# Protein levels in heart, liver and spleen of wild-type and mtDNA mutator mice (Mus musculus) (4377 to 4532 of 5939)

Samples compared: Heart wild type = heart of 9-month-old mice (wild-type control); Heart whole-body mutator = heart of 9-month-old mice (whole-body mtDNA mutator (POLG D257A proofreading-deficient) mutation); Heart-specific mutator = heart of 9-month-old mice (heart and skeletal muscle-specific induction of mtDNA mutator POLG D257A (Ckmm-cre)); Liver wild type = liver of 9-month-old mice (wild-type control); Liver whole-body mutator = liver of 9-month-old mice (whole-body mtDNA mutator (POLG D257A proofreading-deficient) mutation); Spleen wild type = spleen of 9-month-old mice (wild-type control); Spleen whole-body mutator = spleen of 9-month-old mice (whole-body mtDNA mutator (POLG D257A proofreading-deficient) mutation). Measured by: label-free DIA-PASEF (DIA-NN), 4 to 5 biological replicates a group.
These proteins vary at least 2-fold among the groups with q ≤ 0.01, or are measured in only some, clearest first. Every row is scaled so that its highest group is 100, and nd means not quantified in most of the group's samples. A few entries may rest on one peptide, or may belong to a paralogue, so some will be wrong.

| gene | accession | description | Heart wild type | Heart whole-body mutator | Heart-specific mutator | Liver wild type | Liver whole-body mutator | Spleen wild type | Spleen whole-body mutator |
| --- | --- | --- | --- | --- | --- | --- | --- | --- | --- |
| Htra1 | Q9R118 | Serine protease HTRA1 | 98 | 92 | 100 | nd | nd | 68 | 40 |
| Mylk3 | Q3UIZ8 | Myosin light chain kinase 3 | 31 | 30 | 33 | 80 | 100 | 15 | 21 |
| Gda | Q9R111 | Guanine deaminase | 43 | 48 | 41 | 51 | 50 | 68 | 100 |
| Mcf2l | Q64096 | Guanine nucleotide exchange factor DBS | 100 | 92 | 86 | nd | nd | 31 | 30 |
| Plekha5 | E9Q6H8 | Pleckstrin homology domain containing, family A member 5 | 90 | 91 | 69 | 100 | 99 | 55 | 48 |
| Tmem258 | P61166 | Dolichyl-diphosphooligosaccharide--protein glycosyltransferase subunit TMEM258 | nd | nd | nd | 100 | 81 | 31 | nd |
| Gucy1b1 | O54865 | Guanylate cyclase soluble subunit beta-1 | 70 | 90 | 68 | 44 | 62 | 100 | 95 |
| Sbno1 | Q689Z5 | Protein strawberry notch homolog 1 | 51 | 55 | 23 | 67 | 63 | 100 | 98 |
| Igkv4-55 | A0A0B4J1I9 | Immunoglobulin kappa variable 4-55 | 63 | 46 | 61 | 26 | 19 | 100 | 24 |
| Irag2 | Q60664 | Inositol 1,4,5-triphosphate receptor associated 2 | nd | nd | nd | 35 | 31 | 100 | 77 |
| Selenbp2 | Q63836 | Selenium-binding protein 2 | nd | nd | nd | 100 | 18 | 15 | 7 |
| Fastkd5 | Q7TMV3 | FAST kinase domain-containing protein 5, mitochondrial | 76 | 81 | 70 | 89 | 100 | 31 | 55 |
| Prdm2 | A2A7B5 | PR domain zinc finger protein 2 | nd | 48 | 42 | 36 | 36 | 100 | 78 |
| Klhdc4 | Q921I2 | Kelch domain-containing protein 4 | 62 | 32 | 58 | 90 | 67 | 79 | 100 |
| Rem1 | O35929 | GTP-binding protein REM 1 | 61 | 61 | 44 | nd | 30 | 100 | 47 |
| Chmp4b | Q9D8B3 | Charged multivesicular body protein 4b | 57 | 64 | 59 | 31 | 33 | 100 | 86 |
| Irs2 | P81122 | Insulin receptor substrate 2 | nd | nd | nd | 32 | 54 | 56 | 100 |
| Elmod2 | Q8BGF6 | ELMO domain-containing protein 2 | 95 | 98 | 100 | 85 | 89 | 38 | 56 |
| Zfp185 | A2BI37 | Zinc finger protein 185 | nd | 30 | 29 | nd | 26 | 100 | 67 |
| Adam17 | Q9Z0F8 | Disintegrin and metalloproteinase domain-containing protein 17 | 72 | 75 | 62 | 48 | 46 | 100 | 93 |
| Dipk2a | Q3USZ8 | Divergent protein kinase domain 2A | 89 | 69 | 87 | 100 | 98 | 38 | 56 |
| Mcts1 | Q9DB27 | Malignant T-cell-amplified sequence 1 | 83 | 78 | 85 | 100 | 88 | 45 | 51 |
| Hexim1 | Q8R409 | Protein HEXIM1 | 34 | 37 | 39 | 78 | 67 | 100 | 88 |
| Helz2 | E9QAM5 | 3'-5' exoribonuclease HELZ2 | 73 | 25 | 42 | 98 | 100 | 55 | 44 |
| Abcd4 | O89016 | Lysosomal cobalamin transporter ABCD4 | 91 | 68 | 100 | 96 | 93 | 43 | 40 |
| Sphk1 | Q8CI15 | Sphingosine kinase 1 | nd | nd | 20 | nd | nd | 49 | 100 |
| Clec6a | Q9JKF4 | C-type lectin domain family 6 member A | nd | nd | nd | nd | 25 | 52 | 100 |
| Bdh2 | Q8JZV9 | Dehydrogenase/reductase SDR family member 6 | nd | nd | nd | 100 | 38 | nd | nd |
| Whr1 | Q9JHN8 | Winged helix repair factor 1 | 55 | 35 | 41 | 54 | 50 | 100 | 61 |
| Ctdp1 | Q7TSG2 | RNA polymerase II subunit A C-terminal domain phosphatase | 43 | 48 | 50 | 45 | 42 | 100 | 99 |
| Skap1 | Q3UUV5 | Src kinase-associated phosphoprotein 1 | nd | nd | nd | nd | nd | 100 | 28 |
| Sdr42e1 | Q9D665 | Short-chain dehydrogenase/reductase family 42E member 1 | nd | nd | nd | 100 | 74 | 30 | 25 |
| Urgcp | Q5NCI0 | Up-regulator of cell proliferation | 100 | 96 | 98 | 71 | 60 | 45 | 63 |
| Ppid | Q9CR16 | Peptidyl-prolyl cis-trans isomerase D | 50 | 45 | 54 | 85 | 66 | 68 | 100 |
| Ms4a1 | P19437 | B-lymphocyte antigen CD20 | nd | nd | nd | nd | nd | 100 | 28 |
| Exosc9 | Q9JHI7 | Exosome complex component RRP45 | 48 | 46 | 52 | 61 | 59 | 100 | 99 |
| Abcf2 | Q99LE6 | ATP-binding cassette sub-family F member 2 | 55 | 47 | 53 | 65 | 58 | 57 | 100 |
| Psma4 | Q9R1P0 | Proteasome subunit alpha type-4 | 47 | 48 | 48 | 100 | 94 | 74 | 74 |
| Tns3 | Q5SSZ5 | Tensin-3 | 24 | 32 | 21 | 41 | 39 | 100 | 80 |
| Dlgap5 | Q8K4R9 | Disks large-associated protein 5 | nd | nd | nd | nd | nd | 37 | 100 |
| Setd7 | Q8VHL1 | Histone-lysine N-methyltransferase SETD7 | 90 | 96 | 94 | 38 | 36 | 100 | 96 |
| Tbc1d1 | Q60949 | TBC1 domain family member 1 | 33 | 44 | 36 | 32 | 32 | 100 | 67 |
| Safb | D3YXK2 | Scaffold attachment factor B1 | 46 | 45 | 47 | 52 | 50 | 100 | 83 |
| Ints6 | Q6PCM2 | Integrator complex subunit 6 | 45 | 40 | 48 | 66 | 72 | 89 | 100 |
| Derpc | P0CG14 | Decreased expression in renal and prostate cancer protein | 67 | 82 | 74 | 40 | 37 | 100 | 55 |
| P4ha1 | Q60715 | Prolyl 4-hydroxylase subunit alpha-1 | 83 | 100 | 85 | 42 | 50 | 53 | 71 |
| Fbxo7 | Q3U7U3 | F-box only protein 7 | 74 | 69 | 73 | 57 | 42 | 89 | 100 |
| Supt6h | Q62383 | Transcription elongation factor SPT6 | 52 | 47 | 52 | 57 | 54 | 100 | 99 |
| Nfia | Q02780 | Nuclear factor 1 A-type | 40 | 36 | 49 | 92 | 100 | 36 | 76 |
| Jmjd8 | Q3TA59 | JmjC domain-containing protein 8 | nd | nd | nd | 100 | 72 | 32 | 50 |
| Med30 | Q9CQI9 | Mediator of RNA polymerase II transcription subunit 30 | 37 | 43 | 37 | 55 | 50 | 100 | 94 |
| Rabepk | Q8VCH5 | Rab9 effector protein with kelch motifs | 56 | 58 | 49 | 41 | 45 | 77 | 100 |
| 2410004B18Rik | D6RCI4 | RIKEN cDNA 2410004B18 gene | 94 | 82 | 100 | 38 | 29 | 78 | 43 |
| Cebpa | P53566 | CCAAT/enhancer-binding protein alpha | nd | nd | nd | 100 | 92 | 30 | 33 |
| Bicra | F8VPZ9 | BRD4-interacting chromatin-remodeling complex-associated protein | nd | nd | 100 | 31 | 36 | 95 | 64 |
| Emc9 | Q9DB76 | ER membrane protein complex subunit 9 | 100 | 94 | 99 | 73 | 56 | nd | 38 |
| Taf10 | Q8K0H5 | Transcription initiation factor TFIID subunit 10 | 25 | 40 | 31 | 40 | 38 | 100 | 86 |
| Igkv12-44 | A0A140T8M2 | Immunoglobulin kappa variable 12-44 | 64 | 72 | 79 | 38 | 33 | 100 | 33 |
| Ttl | P38585 | Tubulin--tyrosine ligase | 100 | 97 | 79 | 65 | 49 | 51 | 44 |
| Smndc1 | Q8BGT7 | Survival of motor neuron-related-splicing factor 30 | 36 | 46 | 47 | 41 | 35 | 100 | 80 |
| Tmed9 | Q99KF1 | Transmembrane emp24 domain-containing protein 9 | 47 | 46 | 48 | 100 | 85 | 81 | 82 |
| Mepce | Q8K3A9 | 7SK snRNA methylphosphate capping enzyme | nd | 56 | 42 | 53 | 51 | 100 | 100 |
| Irf2bp1 | Q8R3Y8 | Interferon regulatory factor 2-binding protein 1 | 68 | 42 | 52 | 39 | 40 | 92 | 100 |
| Src | P05480 | Proto-oncogene tyrosine-protein kinase Src | 48 | 45 | 46 | 43 | 47 | 100 | 80 |
| H1-4 | P43274 | Histone H1.4 | 28 | 41 | 38 | 42 | 48 | 100 | 72 |
| Sf3a2 | Q62203 | Splicing factor 3A subunit 2 | 41 | 42 | 41 | 64 | 73 | 91 | 100 |
| Alg9 | Q8VDI9 | Alpha-1,2-mannosyltransferase ALG9 | 48 | 43 | 48 | 100 | 88 | 54 | 50 |
| Pum1 | Q80U78 | Pumilio homolog 1 | 46 | 46 | 52 | 70 | 73 | 87 | 100 |
| Mapk8ip3 | Q9ESN9 | C-Jun-amino-terminal kinase-interacting protein 3 | 98 | 93 | 100 | 84 | 43 | 42 | 38 |
| Mpp2 | Q9WV34 | MAGUK p55 subfamily member 2 | 72 | 100 | 59 | nd | nd | 35 | 39 |
| Pdgfrb | P05622 | Platelet-derived growth factor receptor beta | 87 | 97 | 88 | 47 | 48 | 100 | 97 |
| Cyfip2 | Q5SQX6 | Cytoplasmic FMR1-interacting protein 2 | 39 | 25 | 29 | 39 | 19 | 100 | 57 |
| Nt5c3b | Q3UFY7 | 7-methylguanosine phosphate-specific 5'-nucleotidase | 98 | 100 | 95 | 36 | 34 | 80 | 79 |
| Wasf2 | Q8BH43 | Actin-binding protein WASF2 | 32 | 41 | 30 | 38 | 47 | 100 | 75 |
| Coq2 | Q66JT7 | 4-hydroxybenzoate polyprenyltransferase, mitochondrial | 74 | 100 | 90 | nd | 54 | nd | 23 |
| Tpx2 | A2APB8 | Targeting protein for Xklp2 | nd | nd | nd | nd | nd | 35 | 100 |
| Tmem175 | Q9CXY1 | Endosomal/lysosomal proton channel TMEM175 | nd | nd | 71 | 40 | 39 | 100 | 76 |
| Chi3l1 | Q61362 | Chitinase-3-like protein 1 | nd | nd | nd | nd | 24 | 41 | 100 |
| Sparc | P07214 | SPARC | 70 | 100 | 62 | 40 | 44 | 74 | 76 |
| Uros | P51163 | Uroporphyrinogen-III synthase | 51 | 68 | 57 | 40 | 42 | 45 | 100 |
| Cd22 | P35329 | B-cell receptor CD22 | nd | nd | 35 | 17 | 18 | 100 | 28 |
| Ighv1-62-1 | A0A075B684 | Immunoglobulin heavy variable 1-62-1 | 42 | 41 | 100 | 70 | 27 | 71 | 14 |
| Hemgn | Q9ERZ0 | Hemogen | nd | nd | nd | nd | nd | 30 | 100 |
| Gtpbp8 | Q9CY28 | GTP-binding protein 8 | 77 | 84 | 82 | 80 | 100 | 42 | 62 |
| Xxylt1 | Q3U4G3 | Xyloside xylosyltransferase 1 | 95 | 100 | 93 | 30 | 29 | 52 | 49 |
| Meaf6 | Q2VPQ9 | Chromatin modification-related protein MEAF6 | nd | nd | nd | 24 | 30 | 100 | 83 |
| Heatr3 | Q8BQM4 | HEAT repeat-containing protein 3 | 45 | 50 | 44 | 69 | 57 | 53 | 100 |
| Mrgbp | Q9DAT2 | MRG/MORF4L-binding protein | nd | nd | 59 | 33 | 36 | 100 | 70 |
| Srsf6 | Q3TWW8 | Serine/arginine-rich splicing factor 6 | 38 | 33 | 40 | 69 | 66 | 100 | 85 |
| Gps2 | Q921N8 | G protein pathway suppressor 2 | nd | nd | nd | 40 | 42 | 100 | 96 |
| Il18 | P70380 | Interleukin-18 | nd | nd | nd | 41 | 49 | 100 | 93 |
| Ovca2 | Q9D7E3 | Esterase OVCA2 | 39 | 48 | 44 | 79 | 91 | 100 | 96 |
| Tgm2 | P21981 | Protein-glutamine gamma-glutamyltransferase 2 | 84 | 100 | 83 | 87 | 84 | 32 | 56 |
| Elmo3 | Q8BYZ7 | Engulfment and cell motility protein 3 | nd | nd | nd | 100 | 99 | 37 | 45 |
| Plcg1 | Q62077 | 1-phosphatidylinositol 4,5-bisphosphate phosphodiesterase gamma-1 | 100 | 93 | 93 | 77 | 62 | 68 | 48 |
| Itpr3 | P70227 | Inositol 1,4,5-trisphosphate-gated calcium channel ITPR3 | 41 | 47 | 38 | 52 | 28 | 100 | 58 |
| Fbxo6 | Q9QZN4 | F-box only protein 6 | 75 | 69 | 73 | 91 | 100 | 47 | 48 |
| Arhgap18 | Q8K0Q5 | Rho GTPase-activating protein 18 | 59 | 58 | 55 | 42 | 48 | 78 | 100 |
| 2310009B15Rik | A0A0A6YWI4 | RIKEN cDNA 2310009B15 gene | 69 | 100 | 51 | 35 | 51 | nd | nd |
| Olfr705 | Q7TRN2 | Olfactory receptor Olfr705 | nd | 100 | 81 | 32 | nd | nd | nd |
| Cma1 | P21844 | Chymase | 94 | 83 | 100 | nd | nd | 49 | 25 |
| Lpcat1 | Q3TFD2 | Lysophosphatidylcholine acyltransferase 1 | 32 | 26 | nd | 24 | 28 | 100 | 84 |
| Ednra | Q61614 | Endothelin-1 receptor | 71 | 100 | 75 | 47 | 42 | nd | 35 |
| Ppp1cc | P63087 | Serine/threonine-protein phosphatase PP1-gamma catalytic subunit | 63 | 67 | 52 | 45 | 50 | 100 | 93 |
| Synrg | Q5SV85 | Synergin gamma | 37 | 46 | 39 | 73 | 62 | 96 | 100 |
| Ciapin1 | Q8WTY4 | Anamorsin | 88 | 100 | 75 | 55 | 48 | 39 | 45 |
| Gramd4 | Q8CB44 | GRAM domain-containing protein 4 | 93 | 97 | 100 | 42 | 49 | 63 | 54 |
| Myh14 | Q6URW6 | Myosin-14 | 74 | 75 | 100 | 45 | 36 | 33 | 40 |
| Micall1 | Q8BGT6 | MICAL-like protein 1 | 88 | 100 | 78 | nd | nd | 48 | 36 |
| Trip6 | Q9Z1Y4 | Thyroid receptor-interacting protein 6 | 78 | 100 | 81 | 42 | 55 | 98 | 78 |
| Copz2 | Q9JHH9 | Coatomer subunit zeta-2 | 81 | 61 | 74 | 100 | 97 | 45 | 43 |
| Lsg1 | Q3UM18 | Large subunit GTPase 1 homolog | 33 | 43 | 39 | 87 | 78 | 77 | 100 |
| Ggt5 | Q9Z2A9 | Glutathione hydrolase 5 proenzyme | 40 | 50 | 41 | 62 | 66 | 100 | 88 |
| Eng | Q63961 | Endoglin | 66 | 100 | 67 | 50 | 50 | 45 | 48 |
| Tmed2 | Q9R0Q3 | Transmembrane emp24 domain-containing protein 2 | 37 | 41 | 43 | 100 | 98 | 56 | 61 |
| Nhsl3 | A2A7S8 | NHS-like protein 3 | 27 | nd | nd | 100 | 98 | 24 | 14 |
| Ascc3 | E9PZJ8 | Activating signal cointegrator 1 complex subunit 3 | 48 | 41 | 63 | 100 | 96 | 56 | 70 |
| Max | P28574 | Protein max | nd | nd | 36 | 30 | 38 | 100 | 78 |
| Nde1 | Q9CZA6 | Nuclear distribution protein nudE homolog 1 | 100 | 96 | 100 | 45 | 45 | 58 | 64 |
| Scn7a | B1AYL1 | Sodium channel protein type 7 subunit alpha | 100 | 83 | 72 | nd | nd | 29 | 33 |
| Hemk1 | Q921L7 | MTRF1L release factor glutamine methyltransferase | 92 | 96 | 88 | 55 | 100 | nd | 36 |
| Cdk14 | O35495 | Cyclin-dependent kinase 14 | 100 | 74 | 81 | nd | nd | 44 | 41 |
| Abca1 | P41233 | Phospholipid-transporting ATPase ABCA1 | nd | 44 | 95 | 100 | 88 | 38 | 42 |
| Gabarapl2 | P60521 | Gamma-aminobutyric acid receptor-associated protein-like 2 | 48 | 51 | 55 | 42 | 42 | 100 | 90 |
| Mecp2 | Q9Z2D6 | Methyl-CpG-binding protein 2 | 60 | 64 | 62 | 41 | 46 | 100 | 59 |
| Ptdss2 | Q9Z1X2 | Phosphatidylserine synthase 2 | 85 | 100 | 80 | nd | nd | 35 | 43 |
| Upp1 | P52624 | Uridine phosphorylase 1 | 55 | 100 | 53 | 47 | 59 | 33 | 39 |
| Pold2 | O35654 | DNA polymerase delta subunit 2 | 33 | 38 | 38 | 36 | 38 | 95 | 100 |
| Hyal2 | O35632 | Hyaluronidase-2 | nd | 70 | nd | 100 | 99 | nd | 28 |
| Ly6g6f | A0A1L6ZA38 | Lymphocyte antigen 6 complex locus G6F | nd | nd | nd | nd | 33 | 67 | 100 |
| Mrc2 | Q64449 | C-type mannose receptor 2 | 71 | 100 | 71 | 38 | 37 | 53 | 58 |
| Lsm2 | O35900 | U6 snRNA-associated Sm-like protein LSm2 | 46 | 39 | 46 | 45 | 43 | 100 | 77 |
| Unc45a | Q99KD5 | Protein unc-45 homolog A | 49 | 66 | 64 | 91 | 85 | 87 | 100 |
| Kif16b | B1AVY7 | Kinesin-like protein KIF16B | nd | 100 | 86 | 58 | nd | 48 | 39 |
| Knl1 | Q66JQ7 | Outer kinetochore KNL1 complex subunit KNL1 | 69 | 100 | 94 | 60 | 66 | 27 | 44 |
| Smarcad1 | Q04692 | SWI/SNF-related matrix-associated actin-dependent regulator of chromatin subfamily A containing DEAD/H box 1 | 39 | 45 | 41 | 40 | 29 | 69 | 100 |
| Ntaq1 | Q80WB5 | Protein N-terminal glutamine amidohydrolase | 100 | 89 | 94 | 43 | 57 | 57 | 57 |
| Coq8b | Q566J8 | Atypical kinase COQ8B, mitochondrial | 64 | 72 | 63 | 78 | 100 | 41 | 83 |
| Cep350 | E9Q309 | Centrosome-associated protein 350 | 38 | 21 | 34 | 58 | 100 | 82 | 60 |
| Smap | Q9R0P4 | Small acidic protein | 29 | 33 | 48 | 31 | 33 | 92 | 100 |
| Setd3 | Q91WC0 | Actin-histidine N-methyltransferase | 77 | 76 | 80 | 100 | 90 | 50 | 67 |
| Atp1b2 | P14231 | Sodium/potassium-transporting ATPase subunit beta-2 | 91 | 84 | 96 | nd | nd | 43 | 100 |
| Cd3e | P22646 | T-cell surface glycoprotein CD3 epsilon chain | nd | nd | nd | nd | nd | 100 | 22 |
| Zmat2 | Q9CPW7 | Zinc finger matrin-type protein 2 | nd | nd | nd | 30 | 33 | 100 | 77 |
| Mapk14 | P47811 | Mitogen-activated protein kinase 14 | 82 | 77 | 85 | 49 | 50 | 100 | 89 |
| Fyn | P39688 | Tyrosine-protein kinase Fyn | 100 | 73 | 87 | 49 | 47 | 93 | 80 |
| Lage3 | Q9CR70 | EKC/KEOPS complex subunit Lage3 | 42 | 40 | 40 | 44 | 52 | 100 | 68 |
| Myorg | Q69ZQ1 | Myogenesis-regulating glycosidase | nd | 37 | 51 | 100 | 87 | 26 | 38 |
| Dynlrb1 | P62627 | Dynein light chain roadblock-type 1 | 88 | 89 | 100 | 45 | 44 | 72 | 73 |
| Eif2s3y | Q9Z0N2 | Eukaryotic translation initiation factor 2 subunit 3, Y-linked | 49 | 43 | 39 | 100 | 88 | 33 | 36 |
| Hint1 | P70349 | Adenosine 5'-monophosphoramidase HINT1 | 72 | 78 | 72 | 100 | 93 | 49 | 43 |
| Crtap | Q9CYD3 | Cartilage-associated protein | 57 | 66 | 73 | nd | 27 | 82 | 100 |
| Rnpep | Q8VCT3 | Aminopeptidase B | 57 | 49 | 56 | 94 | 78 | 100 | 78 |
| Cttnbp2 | B9EJA2 | Cortactin-binding protein 2 | 83 | 72 | 100 | 32 | 28 | 55 | 41 |
| Dpysl4 | O35098 | Dihydropyrimidinase-related protein 4 | nd | 100 | nd | 29 | 31 | nd | 55 |
| Scamp4 | Q9JKV5 | Secretory carrier-associated membrane protein 4 | 34 | 35 | 32 | 35 | 43 | 68 | 100 |